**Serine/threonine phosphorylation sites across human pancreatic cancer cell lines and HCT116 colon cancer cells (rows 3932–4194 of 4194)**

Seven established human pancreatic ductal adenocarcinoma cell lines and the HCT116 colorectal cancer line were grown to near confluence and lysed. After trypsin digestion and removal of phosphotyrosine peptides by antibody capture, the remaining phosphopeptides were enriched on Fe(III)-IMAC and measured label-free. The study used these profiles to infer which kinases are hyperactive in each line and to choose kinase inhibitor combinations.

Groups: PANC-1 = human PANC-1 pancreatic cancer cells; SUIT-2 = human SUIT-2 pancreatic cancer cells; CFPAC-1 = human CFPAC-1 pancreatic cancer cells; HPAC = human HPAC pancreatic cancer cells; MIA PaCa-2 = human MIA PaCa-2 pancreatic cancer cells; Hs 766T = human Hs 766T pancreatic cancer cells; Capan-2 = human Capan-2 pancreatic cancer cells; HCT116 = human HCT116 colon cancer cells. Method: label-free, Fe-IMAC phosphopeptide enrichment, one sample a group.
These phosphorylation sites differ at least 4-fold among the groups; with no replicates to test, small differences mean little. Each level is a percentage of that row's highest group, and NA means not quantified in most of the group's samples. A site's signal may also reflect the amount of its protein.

symbol,residue,accession,protein,PANC-1,SUIT-2,CFPAC-1,HPAC,MIA PaCa-2,Hs 766T,Capan-2,HCT116
KANSL1,S249,Q7Z3B3,KAT8 regulatory NSL complex subunit 1,35,65,59,20,70,47,85,100
TMPO,S159,P42166,"Lamina-associated polypeptide 2, isoform alpha",48,32,71,100,16,NA,39,22
CRYBG1,S737,Q9Y4K1,Beta/gamma crystallin domain-containing protein 1,100,10,70,21,NA,NA,21,8
AKAP12,S651,Q02952,A-kinase anchor protein 12,NA,25,NA,NA,36,NA,NA,100
DSG2,S701,Q14126,Desmoglein-2,NA,NA,100,NA,9,NA,NA,15
ANO1,S94,Q5XXA6,Anoctamin-1,NA,NA,2,6,NA,100,NA,NA
DLG5,S1000,Q8TDM6,Disks large homolog 5,79,62,75,71,37,100,48,16
FNBP4,T517,Q8N3X1,Formin-binding protein 4,100,52,96,6,58,46,63,42
AHNAK2,S842,Q8IVF2,Protein AHNAK2,85,32,37,17,38,75,100,NA
MACF1,S280,Q9UPN3,"Microtubule-actin cross-linking factor 1, isoforms 1/2/3/4/5",32,35,100,53,NA,42,22,14
RALGAPB,S720,Q86X10,Ral GTPase-activating protein subunit beta,37,57,100,46,22,NA,57,NA
PAICS,S27,P22234,Bifunctional phosphoribosylaminoimidazole carboxylase/phosphoribosylaminoimidazole succinocarboxamide synthetase,58,48,57,17,100,88,96,67
SYNE2,S2781,Q8WXH0,Nesprin-2,NA,6,100,NA,NA,13,13,NA
AJUBA,S79,Q96IF1,LIM domain-containing protein ajuba,12,13,26,37,31,100,5,NA
SMARCA4,S610 and/or S613,P51532,SWI/SNF-related matrix-associated actin-dependent regulator of chromatin subfamily A member 4,NA,21,36,100,NA,NA,NA,NA
CELSR1,S2871,Q9NYQ6,Cadherin EGF LAG seven-pass G-type receptor 1,75,24,41,NA,NA,84,100,NA
NUP153,S529,P49790,Nuclear pore complex protein Nup153,NA,NA,44,20,61,98,48,100
RGS14,S203,O43566,Regulator of G-protein signaling 14,3,11,100,NA,NA,9,12,NA
ZNF22,S49,P17026,Zinc finger protein 22,42,19,79,81,100,NA,NA,NA
RAPGEF6,S1494,Q8TEU7,Rap guanine nucleotide exchange factor 6,49,100,34,18,53,63,56,71
PRRC2B,S907,Q5JSZ5,Protein PRRC2B,46,67,16,18,100,56,38,30
EPB41L1,S437 and/or S441,Q9H4G0,Band 4.1-like protein 1,NA,19,NA,36,NA,100,64,NA
CEP170,S630,Q5SW79,Centrosomal protein of 170 kDa,38,56,99,NA,23,100,20,NA
WWTR1,S296,Q9GZV5,WW domain-containing transcription regulator protein 1,16,19,100,NA,NA,NA,NA,NA
MDP1,S168,Q86V88,Magnesium-dependent phosphatase 1,NA,NA,100,32,NA,23,31,28
SLC4A1AP,S658,Q9BWU0,Kanadaptin,NA,61,21,NA,35,72,NA,100
PLA2G4A,S434 and/or S435,P47712,Cytosolic phospholipase A2,NA,NA,11,100,NA,NA,NA,31
FLNA,S968,P21333,Filamin-A,10,NA,NA,48,NA,100,NA,33
CEP170,S971,Q5SW79,Centrosomal protein of 170 kDa,63,61,22,11,49,100,NA,15
PSRC1,S70,Q6PGN9,Proline/serine-rich coiled-coil protein 1,5,100,7,NA,8,27,NA,9
DPYSL2,S542,Q16555,Dihydropyrimidinase-related protein 2,NA,NA,NA,NA,NA,100,11,NA
VCL,T604,P18206,Vinculin,15,20,100,34,14,NA,27,NA
NIPBL,S2509 and/or S2511 and/or S2513,Q6KC79,Nipped-B-like protein,NA,19,37,72,48,62,100,41
CMTM4,S194,Q8IZR5,CKLF-like MARVEL transmembrane domain-containing protein 4,NA,20,25,48,39,21,100,NA
SEC62,T158,Q99442,Translocation protein SEC62,100,16,26,7,NA,35,31,6
CTNND1,T59,O60716,Catenin delta-1,26,NA,17,NA,16,100,14,NA
STXBP5,S785,Q5T5C0,Syntaxin-binding protein 5,100,42,12,25,20,26,16,18
COG7,S506,P83436,Conserved oligomeric Golgi complex subunit 7,19,26,68,61,NA,100,71,54
SMARCAD1,S152,Q9H4L7,SWI/SNF-related matrix-associated actin-dependent regulator of chromatin subfamily A containing DEAD/H box 1,46,100,25,37,44,34,42,86
LRCH3,S419,Q96II8,DISP complex protein LRCH3,100,77,NA,7,29,24,12,57
PLEKHA5,S382,Q9HAU0,Pleckstrin homology domain-containing family A member 5,6,9,37,100,16,NA,83,7
GPR39,S430,O43194,G-protein coupled receptor 39,NA,NA,65,100,24,14,57,32
KRT8,T26,P05787,"Keratin, type II cytoskeletal 8",NA,NA,NA,100,NA,NA,16,11
PROSER2,S400,Q86WR7,Proline and serine-rich protein 2,NA,NA,NA,NA,6,NA,100,30
PTPN3,S370 and/or S372 and/or S381,P26045,Tyrosine-protein phosphatase non-receptor type 3,NA,NA,NA,NA,NA,NA,100,25
ROCK1,S1105,Q13464,Rho-associated protein kinase 1,NA,100,63,23,NA,43,NA,13
PPP1R7,S12,Q15435,Protein phosphatase 1 regulatory subunit 7,14,NA,40,NA,36,100,46,24
AFDN,S1172,P55196,Afadin,NA,33,75,57,25,100,77,NA
JPT2,S30,Q9H910,Jupiter microtubule associated homolog 2,NA,NA,NA,24,84,100,78,65
FAM83B,S766,Q5T0W9,Protein FAM83B,51,100,61,99,64,61,84,18
DCAF1,T706,Q9Y4B6,DDB1- and CUL4-associated factor 1,15,43,NA,NA,71,56,24,100
TNS3,S1293,Q68CZ2,Tensin-3,100,64,47,23,39,37,54,NA
SYNM,T598,O15061,Synemin,100,9,NA,NA,NA,NA,NA,NA
CAVIN2,S370,O95810,Caveolae-associated protein 2,NA,79,NA,NA,63,100,10,NA
NAV1,S391,Q8NEY1,Neuron navigator 1,11,20,100,NA,26,NA,NA,53
FLNA,S2128,P21333,Filamin-A,7,90,100,NA,NA,NA,35,NA
CLASP1,S559,Q7Z460,CLIP-associating protein 1,55,28,49,75,100,12,68,18
ANKRD26,S631,Q9UPS8,Ankyrin repeat domain-containing protein 26,38,41,20,24,100,37,NA,NA
RIPK2,S176,O43353,Receptor-interacting serine/threonine-protein kinase 2,NA,53,100,21,NA,26,NA,15
STARD13,S314,Q9Y3M8,StAR-related lipid transfer protein 13,33,35,24,65,100,25,NA,NA
ARHGAP23,S351,Q9P227,Rho GTPase-activating protein 23,NA,NA,100,90,97,23,23,NA
SEMA4C,S488,Q9C0C4,Semaphorin-4C,NA,23,8,NA,100,26,65,NA
SHROOM2,S1039,Q13796,Protein Shroom2,NA,NA,100,NA,NA,NA,19,NA
RIN2,S395,Q8WYP3,Ras and Rab interactor 2,NA,16,NA,NA,NA,100,NA,NA
RBBP7,S354,Q16576,Histone-binding protein RBBP7,16,100,24,NA,65,61,NA,NA
STK24/STK25,T190,Q9Y6E0,Serine/threonine-protein kinase 24,36,49,100,77,25,23,81,15
ELF3,S215,P78545,ETS-related transcription factor Elf-3,NA,10,NA,88,NA,NA,100,NA
ESYT2,T753,A0FGR8,Extended synaptotagmin-2,39,74,36,100,31,34,53,8
METAP2,S74,P50579,Methionine aminopeptidase 2,20,10,37,NA,17,74,47,100
CHLSN,S59,Q9BRJ6,Protein cholesin,42,72,NA,25,100,45,16,26
HEXIM2,S29 and/or T32,Q96MH2,Protein HEXIM2,33,27,100,37,37,21,92,67
KIAA1217,T68,Q5T5P2,Sickle tail protein homolog,28,NA,3,NA,34,100,NA,NA
PKP3,S196,Q9Y446,Plakophilin-3,8,11,93,82,NA,12,100,NA
ANKRD17,S2041,O75179,Ankyrin repeat domain-containing protein 17,24,47,NA,NA,100,47,42,29
NOL8,S1099,Q76FK4,Nucleolar protein 8,50,62,14,62,100,77,NA,99
YEATS2,S118,Q9ULM3,YEATS domain-containing protein 2,28,64,17,31,44,76,38,100
NAV1,S490,Q8NEY1,Neuron navigator 1,NA,NA,100,NA,12,NA,NA,NA
VIM,S419,P08670,Vimentin,100,NA,24,NA,NA,NA,NA,NA
GLYR1,S158,Q49A26,Cytokine-like nuclear factor N-PAC,45,66,18,24,100,100,87,6
BCL9L,S915,Q86UU0,B-cell CLL/lymphoma 9-like protein,NA,NA,NA,NA,NA,9,NA,100
KANK1,S325,Q14678,KN motif and ankyrin repeat domain-containing protein 1,51,22,NA,8,51,50,NA,100
PRR5L,S28,Q6MZQ0,Proline-rich protein 5-like,NA,17,10,NA,100,26,NA,NA
LUZP1,S995,Q86V48,Leucine zipper protein 1,28,NA,NA,19,100,45,11,19
RFFL,S226 and/or S229,Q8WZ73,E3 ubiquitin-protein ligase rififylin,37,57,67,26,28,12,100,42
C1orf21,S115,Q9H246,Uncharacterized protein C1orf21,NA,100,NA,39,36,23,80,49
KIDINS220,S1555,Q9ULH0,Kinase D-interacting substrate of 220 kDa,100,69,31,16,NA,34,NA,61
TANC2,S1442,Q9HCD6,Protein TANC2,88,NA,100,35,20,15,59,59
FGD6,S605,Q6ZV73,"FYVE, RhoGEF and PH domain-containing protein 6",NA,23,100,44,67,NA,57,NA
EPB41L1,S540,Q9H4G0,Band 4.1-like protein 1,NA,24,91,73,NA,100,NA,NA
BCL7C,T118,Q8WUZ0,B-cell CLL/lymphoma 7 protein family member C,16,NA,76,84,80,NA,100,NA
ARHGAP12,S262,Q8IWW6,Rho GTPase-activating protein 12,32,53,81,28,27,22,100,24
PBK,S59,Q96KB5,Lymphokine-activated killer T-cell-originated protein kinase,23,36,21,NA,30,47,NA,100
BRAT1,S742,Q6PJG6,Integrator complex assembly factor BRAT1,43,27,23,NA,43,66,35,100
MKI67,T1193,P46013,Proliferation marker protein Ki-67,37,47,91,13,39,67,49,100
PHAX,T349 and/or S350 and/or T353,Q9H814,Phosphorylated adapter RNA export protein,NA,96,NA,100,22,49,42,NA
DDB2,S24,Q92466,DNA damage-binding protein 2,21,NA,100,18,30,65,25,60
TBC1D1,S565,Q86TI0,TBC1 domain family member 1,NA,48,NA,21,NA,NA,100,NA
TANC2,S400,Q9HCD6,Protein TANC2,49,NA,100,11,10,NA,15,22
TSC22D4,S306,Q9Y3Q8,TSC22 domain family protein 4,NA,NA,NA,100,21,45,48,NA
SYTL2,S511,Q9HCH5,Synaptotagmin-like protein 2,65,NA,NA,100,NA,NA,22,100
SLC35F2,S371,Q8IXU6,Solute carrier family 35 member F2,100,37,NA,50,40,27,39,22
TONSL,S719,Q96HA7,Tonsoku-like protein,19,18,13,21,36,46,36,100
TMEM45B,S270,Q96B21,Transmembrane protein 45B,NA,NA,100,14,NA,NA,NA,NA
MYO1C,S864,O00159,Unconventional myosin-Ic,100,43,14,17,64,35,22,36
KIF20A,S532,O95235,Kinesin-like protein KIF20A,44,40,94,23,55,100,NA,86
LPIN1,S106,Q14693,Phosphatidate phosphatase LPIN1,NA,62,100,NA,NA,NA,NA,15
NHSL2,S801,Q5HYW2,NHS-like protein 2,5,NA,NA,NA,NA,100,NA,NA
MSN,S576,P26038,Moesin,49,27,56,6,72,100,16,24
TFDP1,S23,Q14186,Transcription factor Dp-1,NA,24,NA,NA,44,100,41,33
RANBP2,S1509,P49792,E3 SUMO-protein ligase RanBP2,NA,NA,NA,NA,100,NA,NA,19
GAPVD1,S1096,Q14C86,GTPase-activating protein and VPS9 domain-containing protein 1,NA,NA,NA,NA,57,100,20,NA
CCNL1,S445,Q9UK58,Cyclin-L1,NA,NA,2,15,12,20,39,100
EPS8L2,S28,Q9H6S3,Epidermal growth factor receptor kinase substrate 8-like protein 2,9,NA,26,100,20,NA,5,NA
GPS1,T479,Q13098,COP9 signalosome complex subunit 1,46,67,31,20,65,100,97,59
TJP3,S905 and/or S906,O95049,Tight junction protein ZO-3,NA,NA,26,78,9,NA,100,17
RSF1,S1375,Q96T23,Remodeling and spacing factor 1,24,100,12,32,28,11,18,6
BCAR3,S338,O75815,Breast cancer anti-estrogen resistance protein 3,12,42,73,100,65,27,43,NA
ANAPC4,S779,Q9UJX5,Anaphase-promoting complex subunit 4,NA,41,20,52,69,56,100,83
MAP7,S365,Q14244,Ensconsin,NA,100,74,95,15,NA,89,92
SBF2,S1087,Q86WG5,Myotubularin-related protein 13,23,12,NA,NA,NA,NA,100,NA
NUMA1,S1969,Q14980,Nuclear mitotic apparatus protein 1,69,99,50,100,77,71,42,17
LIMK1,S298 and/or S310,P53667,LIM domain kinase 1,59,69,56,31,17,42,100,60
TRIM2,S428,Q9C040,Tripartite motif-containing protein 2,9,43,82,100,NA,NA,NA,41
ETV3,S245 and/or S250,P41162,ETS translocation variant 3,23,57,34,100,35,98,95,88
TCOF1,T1358,Q13428,Treacle protein,40,100,20,36,79,59,65,81
EPHB4,T976,P54760,Ephrin type-B receptor 4,100,NA,NA,20,NA,28,NA,NA
SYNJ2,S1124,O15056,Synaptojanin-2,100,90,NA,42,70,73,22,16
VSIR,S248,Q9H7M9,V-type immunoglobulin domain-containing suppressor of T-cell activation,NA,12,60,48,100,97,54,NA
DAPK1,S319,P53355,Death-associated protein kinase 1,NA,NA,80,100,NA,21,16,NA
NHSL3,S263,Q9P206,NHS-like protein 3,47,NA,10,100,NA,50,NA,NA
TPX2,S486,Q9ULW0,Targeting protein for Xklp2,26,37,27,9,48,100,63,19
PATJ,S522,Q8NI35,InaD-like protein,27,20,100,49,NA,NA,46,67
TNS4,S416,Q8IZW8,Tensin-4,NA,10,NA,NA,NA,100,NA,NA
JPH1,S475,Q9HDC5,Junctophilin-1,NA,NA,2,NA,NA,NA,40,100
U2SURP,S485,O15042,U2 snRNP-associated SURP motif-containing protein,56,62,59,37,36,47,14,100
MICAL3,S1704,Q7RTP6,[F-actin]-monooxygenase MICAL3,30,72,36,9,100,40,NA,13
SNTB1,S219,Q13884,Beta-1-syntrophin,NA,98,100,15,NA,NA,NA,NA
KDF1,S11,Q8NAX2,Keratinocyte differentiation factor 1,NA,NA,NA,NA,NA,NA,21,100
NUP153,S209,P49790,Nuclear pore complex protein Nup153,61,68,24,37,100,86,72,99
AP1M1,T152,Q9BXS5,AP-1 complex subunit mu-1,NA,16,61,NA,NA,47,100,23
CEP170,S1260,Q5SW79,Centrosomal protein of 170 kDa,73,NA,NA,9,39,100,20,22
CNOT4,S324,O95628,CCR4-NOT transcription complex subunit 4,100,84,57,79,58,28,34,18
ERBIN,S872,Q96RT1,Erbin,13,NA,73,100,19,20,82,22
R3HDM1,S381,Q15032,R3H domain-containing protein 1,40,52,18,10,30,50,51,100
DLG5,S264,Q8TDM6,Disks large homolog 5,26,17,76,25,34,100,42,NA
SDAD1,S232 and/or S234 and/or S236,Q9NVU7,Protein SDA1 homolog,NA,76,NA,NA,100,6,NA,NA
EPS8L1,T305,Q8TE68,Epidermal growth factor receptor kinase substrate 8-like protein 1,NA,NA,18,18,NA,NA,100,NA
SMARCC2,T322,Q8TAQ2,SWI/SNF complex subunit SMARCC2,100,NA,21,NA,88,NA,99,11
LMNA,S277,P02545,Prelamin-A/C,NA,22,16,100,23,NA,20,25
CEP170B,S655,Q9Y4F5,Centrosomal protein of 170 kDa protein B,22,48,86,100,27,NA,49,61
FAM83H,S514,Q6ZRV2,Protein FAM83H,20,14,82,NA,55,23,100,20
ZMYND8,T746,Q9ULU4,MYND-type zinc finger-containing chromatin reader ZMYND8,NA,NA,NA,57,100,52,74,24
SLC39A14,S311,Q15043,Metal cation symporter ZIP14,37,97,11,20,51,78,78,100
CARMIL2,S991,Q6F5E8,"Capping protein, Arp2/3 and myosin-I linker protein 2",NA,22,22,NA,NA,NA,NA,100
KIF1B,S1454,O60333,Kinesin-like protein KIF1B,20,38,100,NA,37,NA,55,83
RAI14,T295,Q9P0K7,Ankycorbin,NA,NA,55,100,73,51,19,18
AKR1C3,S129,P42330,Aldo-keto reductase family 1 member C3,NA,NA,100,NA,19,88,NA,NA
EIF4ENIF1,S587,Q9NRA8,Eukaryotic translation initiation factor 4E transporter,100,23,43,48,22,84,21,57
BUD13,S299,Q9BRD0,BUD13 homolog,59,45,29,28,88,21,48,100
PLEKHF2,S16,Q9H8W4,Pleckstrin homology domain-containing family F member 2,NA,15,21,68,100,NA,44,NA
CAP1,S308,Q01518,Adenylyl cyclase-associated protein 1,17,66,67,100,54,39,58,19
SIPA1L1,S1255,O43166,Signal-induced proliferation-associated 1-like protein 1,41,8,100,49,13,NA,61,49
MAPRE3,S162,Q9UPY8,Microtubule-associated protein RP/EB family member 3,45,14,53,100,17,NA,58,76
PDLIM2,S266,Q96JY6,PDZ and LIM domain protein 2,NA,27,71,NA,59,100,20,16
SMARCA1,S116,P28370,SWI/SNF-related matrix-associated actin-dependent regulator of chromatin subfamily A member 1,100,100,14,NA,NA,NA,NA,NA
LRBA,S1261,P50851,Lipopolysaccharide-responsive and beige-like anchor protein,27,100,92,49,20,NA,58,41
TBC1D2B,S155,Q9UPU7,TBC1 domain family member 2B,60,18,53,40,38,100,NA,15
ZNF579,S12,Q8NAF0,Zinc finger protein 579,11,NA,13,NA,NA,NA,NA,100
RAPH1,S610,Q70E73,Ras-associated and pleckstrin homology domains-containing protein 1,NA,NA,NA,100,NA,NA,24,NA
OXR1,S201,Q8N573,Oxidation resistance protein 1,NA,21,58,93,35,NA,100,15
STIM2,S697,Q9P246,Stromal interaction molecule 2,NA,25,100,22,NA,NA,22,54
PDLIM5,S309,Q96HC4,PDZ and LIM domain protein 5,17,12,80,100,NA,34,NA,45
LRATD2,S300,Q96KN1,Protein LRATD2,NA,NA,23,NA,NA,NA,100,NA
ATP2B1,S1182,P20020,Plasma membrane calcium-transporting ATPase 1,62,NA,24,100,39,28,45,61
ATP2B1,S1178,P20020,Plasma membrane calcium-transporting ATPase 1,62,NA,24,100,39,28,NA,61
TCF20,S574,Q9UGU0,Transcription factor 20,38,37,39,100,35,40,33,13
MEAK7,S446,Q6P9B6,MTOR-associated protein MEAK7,NA,21,22,NA,89,NA,100,NA
TNIK,S678,Q9UKE5,TRAF2 and NCK-interacting protein kinase,NA,23,NA,69,41,NA,25,100
PARN,S557,O95453,Poly(A)-specific ribonuclease PARN,NA,NA,NA,NA,25,43,15,100
PHF10,S297 and/or S301,Q8WUB8,PHD finger protein 10,61,100,23,32,78,NA,NA,59
SRGAP1,S932,Q7Z6B7,SLIT-ROBO Rho GTPase-activating protein 1,43,100,26,49,47,15,30,22
SPTBN1,S2161,Q01082,"Spectrin beta chain, non-erythrocytic 1",NA,40,100,64,27,32,58,25
COBLL1,S788,Q53SF7,Cordon-bleu protein-like 1,NA,NA,NA,100,NA,NA,NA,21
EIF3D,S528 and/or S529,O15371,Eukaryotic translation initiation factor 3 subunit D,NA,NA,NA,100,NA,7,23,NA
TSC22D4,S279,Q9Y3Q8,TSC22 domain family protein 4,17,24,29,100,21,49,37,NA
ANXA2/ANXA2P2,S12,P07355,Annexin A2,100,31,NA,NA,NA,29,18,22
CUEDC1,S122 and/or S123,Q9NWM3,CUE domain-containing protein 1,100,NA,82,NA,24,NA,99,39
LRWD1,S212,Q9UFC0,Leucine-rich repeat and WD repeat-containing protein 1,51,100,12,25,43,63,34,66
RIN1,S333,Q13671,Ras and Rab interactor 1,38,45,NA,43,66,100,15,NA
CTNND1,T310,O60716,Catenin delta-1,14,NA,54,66,7,24,100,10
BSG,S362,P35613,Basigin,100,36,NA,NA,19,NA,20,58
H1-5,T138,P16401,Histone H1.5,41,30,14,NA,68,100,68,NA
AKAP12,T793,Q02952,A-kinase anchor protein 12,NA,NA,NA,NA,24,NA,NA,100
PACS2,S453,Q86VP3,Phosphofurin acidic cluster sorting protein 2,NA,23,100,67,35,25,71,NA
HMG20A,S105,Q9NP66,High mobility group protein 20A,38,58,32,61,100,58,64,19
ADAM17,T735,P78536,Disintegrin and metalloproteinase domain-containing protein 17,100,19,44,23,21,39,38,28
TJP2,S292 and/or S294 and/or S296,Q9UDY2,Tight junction protein 2,14,7,68,100,18,18,49,NA
SLC4A7,S556,Q9Y6M7,Sodium bicarbonate cotransporter 3,65,100,NA,43,11,NA,NA,NA
PHLDB1,S583,Q86UU1,Pleckstrin homology-like domain family B member 1,61,29,NA,NA,45,NA,100,23
TBC1D17,S608,Q9HA65,TBC1 domain family member 17,29,NA,NA,100,25,47,49,16
TBC1D17,S602 and/or S604,Q9HA65,TBC1 domain family member 17,29,NA,61,100,25,47,49,16
FOSL2,S230,P15408,Fos-related antigen 2,NA,11,22,100,NA,NA,72,17
SKP1,T131,P63208,S-phase kinase-associated protein 1,55,21,100,30,34,33,19,19
PPP2R3A,S692,Q06190,Serine/threonine-protein phosphatase 2A regulatory subunit B'' subunit alpha,20,NA,44,21,100,11,30,30
UBE2O,T488,Q9C0C9,(E3-independent) E2 ubiquitin-conjugating enzyme,NA,NA,NA,NA,NA,24,50,100
SNX27,S51,Q96L92,Sorting nexin-27,13,NA,NA,NA,NA,NA,NA,100
SHB,S388,Q15464,SH2 domain-containing adapter protein B,62,74,100,51,29,35,36,19
EEF1D,S119,P29692,Elongation factor 1-delta,79,35,43,NA,19,NA,NA,100
ARHGEF17,S142,Q96PE2,Rho guanine nucleotide exchange factor 17,18,15,35,37,100,NA,20,NA
ANLN,S927,Q9NQW6,Anillin,NA,NA,NA,NA,88,100,42,21
ARHGEF7/ARHGEF6,S703,Q14155,Rho guanine nucleotide exchange factor 7,44,47,24,40,100,69,28,16
FLNB,S2465,O75369,Filamin-B,23,100,44,33,41,27,43,NA
CAMK2G,T382,Q13555,Calcium/calmodulin-dependent protein kinase type II subunit gamma,NA,16,43,59,41,NA,NA,100
TJP1,T868,Q07157,Tight junction protein 1,27,NA,100,19,NA,NA,NA,NA
ZHX3,S946,Q9H4I2,Zinc fingers and homeoboxes protein 3,21,NA,NA,20,100,NA,15,41
CEP55,S436,Q53EZ4,Centrosomal protein of 55 kDa,21,30,25,NA,49,100,48,NA
HIRIP3,S142 and/or S143,Q9BW71,HIRA-interacting protein 3,24,21,41,23,70,52,98,100
RASAL2,S928,Q9UJF2,Ras GTPase-activating protein nGAP,NA,100,28,12,NA,14,NA,6
DTX3L,S532,Q8TDB6,E3 ubiquitin-protein ligase DTX3L,16,18,38,61,NA,100,66,NA
CDC25C,T48,P30307,M-phase inducer phosphatase 3,50,100,42,62,30,36,47,25
ARFGEF3,S2061,Q5TH69,Brefeldin A-inhibited guanine nucleotide-exchange protein 3,NA,89,72,100,23,NA,47,NA
Q6ZSR9,S300,Q6ZSR9,Uncharacterized protein FLJ45252,100,NA,38,65,21,NA,41,NA
PPFIBP1,S999 and/or S1001,Q86W92,Liprin-beta-1,21,30,NA,25,19,33,28,100
CADPS2,S58,Q86UW7,Calcium-dependent secretion activator 2,NA,27,100,20,NA,57,40,76
MSL1,S205,Q68DK7,Male-specific lethal 1 homolog,24,25,49,32,70,31,39,100
TBC1D2,S436,Q9BYX2,TBC1 domain family member 2A,NA,17,NA,NA,56,100,NA,NA
FAM53B,S179,Q14153,Protein FAM53B,100,23,NA,45,NA,NA,NA,78
KRT7,S14,P08729,"Keratin, type II cytoskeletal 7",NA,NA,65,94,100,NA,12,NA
KIF2A,S140,O00139,Kinesin-like protein KIF2A,37,100,50,24,49,38,41,39
REEP3,S242,Q6NUK4,Receptor expression-enhancing protein 3,53,36,100,77,19,NA,51,12
PHLDB2,S71,Q86SQ0,Pleckstrin homology-like domain family B member 2,NA,14,48,NA,100,68,NA,NA
PARD3,S1178,Q8TEW0,Partitioning defective 3 homolog,29,43,100,NA,35,24,69,48
PLS3,S339,P13797,Plastin-3,14,NA,100,NA,NA,NA,NA,NA
KIAA1671,S749,Q9BY89,Uncharacterized protein KIAA1671,56,12,75,26,19,100,19,NA
AKAP12,S472,Q02952,A-kinase anchor protein 12,18,16,NA,NA,29,NA,NA,100
NECTIN2,T459,Q92692,Nectin-2,23,26,46,100,91,24,17,NA
MLLT3,S483,P42568,Protein AF-9,NA,100,40,NA,95,NA,36,17
AMOTL1,S720,Q8IY63,Angiomotin-like protein 1,21,89,100,NA,28,46,19,17
TEAD3,S148,Q99594,Transcriptional enhancer factor TEF-5,25,30,78,100,NA,41,NA,24
ZNF280C,S80,Q8ND82,Zinc finger protein 280C,55,72,20,35,60,47,35,100
SART3,S10,Q15020,"Spliceosome associated factor 3, U4/U6 recycling protein",NA,NA,NA,18,53,NA,NA,100
WASHC2A/WASHC2C,S352,Q641Q2,WASH complex subunit 2A,70,100,70,28,46,89,15,17
SRRM1,S752,Q8IYB3,Serine/arginine repetitive matrix protein 1,22,30,100,NA,NA,36,46,87
SRRM1,S756,Q8IYB3,Serine/arginine repetitive matrix protein 1,22,NA,100,68,NA,36,46,87
SRRM1,S754,Q8IYB3,Serine/arginine repetitive matrix protein 1,22,30,100,68,NA,36,46,87
HOMEZ,T451,Q8IX15,Homeobox and leucine zipper protein Homez,38,60,100,95,49,19,42,10
SLC1A5,S539,Q15758,Neutral amino acid transporter B(0),NA,NA,NA,100,NA,24,41,31
LEMD2,S138 and/or S139,Q8NC56,LEM domain-containing protein 2,NA,43,100,NA,47,23,54,50
YBX3/YBX1/YBX2,S134,P16989,Y-box-binding protein 3,15,32,100,37,NA,50,NA,35
ZNF638,S605,Q14966,Zinc finger protein 638,22,41,16,71,34,51,79,100
ZC3H8,T32,Q8N5P1,Zinc finger CCCH domain-containing protein 8,34,44,17,77,93,60,47,100
FBXO6,S284,Q9NRD1,F-box only protein 6,82,9,18,13,NA,9,10,100
GTPBP4,S578,Q9BZE4,GTP-binding protein 4,22,13,NA,NA,NA,NA,NA,100
SNRK,S518,Q9NRH2,SNF-related serine/threonine-protein kinase,14,22,9,31,100,30,35,66
SYTL1,S392,Q8IYJ3,Synaptotagmin-like protein 1,NA,NA,66,100,NA,34,97,21
SPAG9,T292,O60271,C-Jun-amino-terminal kinase-interacting protein 4,100,NA,NA,NA,NA,NA,19,NA
ITPRID2,S1174,P28290,Protein ITPRID2,47,81,NA,62,64,20,34,100
CEP152,S1461,O94986,Centrosomal protein of 152 kDa,83,48,NA,52,100,83,48,18
CCDC88A,S1387,Q3V6T2,Girdin,100,46,10,NA,NA,37,NA,NA
ELF3,S212,P78545,ETS-related transcription factor Elf-3,NA,NA,21,53,NA,NA,100,NA
LZTS2,S570,Q9BRK4,Leucine zipper putative tumor suppressor 2,53,33,82,45,20,70,100,48
AKAP13,S1876,Q12802,A-kinase anchor protein 13,100,70,89,49,24,44,24,7
SCRIB,T475,Q14160,Protein scribble homolog,91,68,31,26,18,100,40,8